# Intracellular metabolites (HILIC, negative mode) of human BT-474 breast cancer cells treated with Fasnall, dimethylmalonate and GSK2194069

BT-474 breast cancer cells were exposed for 24 h to Fasnall at three doses, alone or combined with dimethylmalonate or the fatty acid synthase (FASN) inhibitor GSK2194069, and polar metabolites were extracted with cold methanol. Fasnall was introduced as a FASN inhibitor, but this study presents it as an inhibitor of mitochondrial respiratory Complex I. Dimethylmalonate is a cell-permeable precursor of malonate, which inhibits succinate dehydrogenase in the TCA cycle. Each metabolite is profiled across these treatment groups and a vehicle control.

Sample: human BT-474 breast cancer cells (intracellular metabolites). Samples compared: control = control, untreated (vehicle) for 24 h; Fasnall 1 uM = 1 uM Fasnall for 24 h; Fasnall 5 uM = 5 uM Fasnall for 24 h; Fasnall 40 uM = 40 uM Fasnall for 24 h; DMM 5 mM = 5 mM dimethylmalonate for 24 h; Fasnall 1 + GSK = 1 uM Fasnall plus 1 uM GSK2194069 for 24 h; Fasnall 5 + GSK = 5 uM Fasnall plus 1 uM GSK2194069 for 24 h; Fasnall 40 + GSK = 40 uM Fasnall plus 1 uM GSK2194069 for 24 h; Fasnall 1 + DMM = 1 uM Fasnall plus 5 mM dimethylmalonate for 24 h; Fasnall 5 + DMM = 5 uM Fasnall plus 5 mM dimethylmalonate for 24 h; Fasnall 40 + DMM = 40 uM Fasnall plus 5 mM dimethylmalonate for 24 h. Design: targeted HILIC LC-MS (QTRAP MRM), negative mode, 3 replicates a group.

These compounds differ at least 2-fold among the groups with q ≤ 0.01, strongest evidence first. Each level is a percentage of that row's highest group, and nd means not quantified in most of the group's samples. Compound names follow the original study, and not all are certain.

Molecule	control	Fasnall 1 uM	Fasnall 5 uM	Fasnall 40 uM	DMM 5 mM	Fasnall 1 + GSK	Fasnall 5 + GSK	Fasnall 40 + GSK	Fasnall 1 + DMM	Fasnall 5 + DMM	Fasnall 40 + DMM
Phosphocreatine	100	63	16	2	66	62	21	<1	26	5	<1
Succinic acid	3	2	<1	<1	100	6	<1	<1	49	11	8
Succinic acid or Methylmalonic acid	4	3	<1	<1	100	7	<1	<1	55	13	10
UTP	100	100	22	3	55	76	22	2	21	7	<1
Butyryl-CoA	78	84	78	15	100	2	14	8	54	34	10
UDP-glucose	100	68	13	4	41	42	11	2	11	5	2
cis-Aconitic acid	47	59	4	2	31	100	8	2	12	3	5
O-Phosphoserine	100	37	12	7	59	11	8	7	20	12	5
Orotic acid	35	49	11	8	39	100	20	11	31	9	4
FAICAR	10	100	48	10	30	85	40	11	58	20	5
Lactic acid	6	55	100	65	12	61	98	53	49	58	35
Glucose 6-phosphate	17	48	80	21	28	100	54	9	70	75	17
Methylmalonic acid	2	4	2	3	100	12	4	3	40	13	25
Uridine	16	25	15	71	12	24	15	100	18	26	91
Glycerol 2-phosphate	92	41	52	15	100	24	39	13	58	24	10
Citric acid or Isocitric acid	76	78	15	10	57	100	22	11	34	15	19
Propionyl-CoA	85	66	35	18	57	100	58	25	37	29	5
Citric acid	59	72	16	9	51	100	18	9	31	13	17
UDP	89	88	28	14	62	100	33	14	31	19	6
Malic acid	79	100	31	13	35	68	19	11	12	7	11
Isocitric acid	100	64	23	15	78	89	31	11	33	20	24
Fumaric acid	78	100	32	14	33	68	18	10	13	8	12
Glycerol 3-phosphate	6	46	100	55	17	37	80	23	55	36	10
UDP-N-acetylglucosamine	58	69	85	29	78	59	86	17	100	75	13
Formic acid	13	88	100	24	18	1	55	59	22	21	29
Lipoic acid	11	14	13	11	100	28	15	8	34	18	6
NAD+	96	100	71	44	83	69	55	33	86	68	20
Palmitic acid	29	31	25	100	26	15	23	86	24	40	61
Cystine	3	9	21	49	16	4	27	44	42	19	100
3-Hydroxybutyric acid	19	31	16	28	30	28	13	26	61	100	25
GMP	26	32	16	59	27	25	13	85	18	26	100
Beta-Alanine	29	91	79	100	48	2	77	92	68	92	71
Arginine	24	31	53	100	33	31	53	88	53	89	90
Coenzyme A	84	89	76	41	53	100	85	40	47	47	24
FAD	94	100	79	49	77	81	69	42	73	62	31
Phenylalanine	23	27	52	92	32	24	50	74	55	100	50
Oxaloacetic acid	100	30	17	8	14	8	4	2	25	19	9
2-Oxoglutaric acid	85	100	32	22	62	74	32	30	30	25	27
GSSG	74	90	47	37	42	100	68	42	34	83	8
AMP	23	28	26	62	36	23	20	100	34	43	54
Glucose 1-phosphate	55	55	56	26	64	60	48	16	100	82	15
Pyruvic acid	40	96	100	49	31	46	57	45	38	50	30
Xanthine	28	31	60	79	64	31	67	84	92	85	100
Citrulline	34	35	52	100	36	36	53	92	58	87	59
Glucono-1,5-lactone	31	34	22	35	100	33	18	52	69	62	59
Palmitoleic acid	40	39	33	93	34	29	32	100	29	36	89
Xanthosine	100	47	44	56	64	39	39	49	45	29	47
NADP+	100	94	48	37	85	75	45	34	54	49	28
Uric acid	56	64	37	86	74	47	29	96	86	86	100
Butyric acid	59	100	78	36	42	65	55	34	45	35	20
CDP	83	78	65	62	59	100	67	63	71	82	26
Glucose	53	48	34	57	80	53	45	81	78	73	100
Mannose	51	47	33	56	74	50	47	82	76	71	100
Aspartic acid	100	48	36	56	47	45	37	68	34	41	40
Alanine	55	91	79	100	48	69	77	92	68	92	71
Asparagine	67	47	58	96	82	40	52	77	72	100	54
Myristic acid	68	45	53	100	35	24	30	70	27	47	77
Glutamic acid	100	84	59	96	62	72	60	94	37	74	80
Stearic acid	37	40	39	100	39	29	40	88	31	51	66

Succinate is highest in cells given dimethylmalonate alone, as expected when succinate dehydrogenase is blocked, and is lower when high-dose Fasnall is added. Malate, fumarate and citrate fall at 5 and 40 uM Fasnall, while lactate and glycerol 3-phosphate rise well above control, peaking at 5 uM, a pattern typical of impaired respiration and NADH build-up. Phosphocreatine and UTP are also much lower at 40 uM Fasnall than in control cells.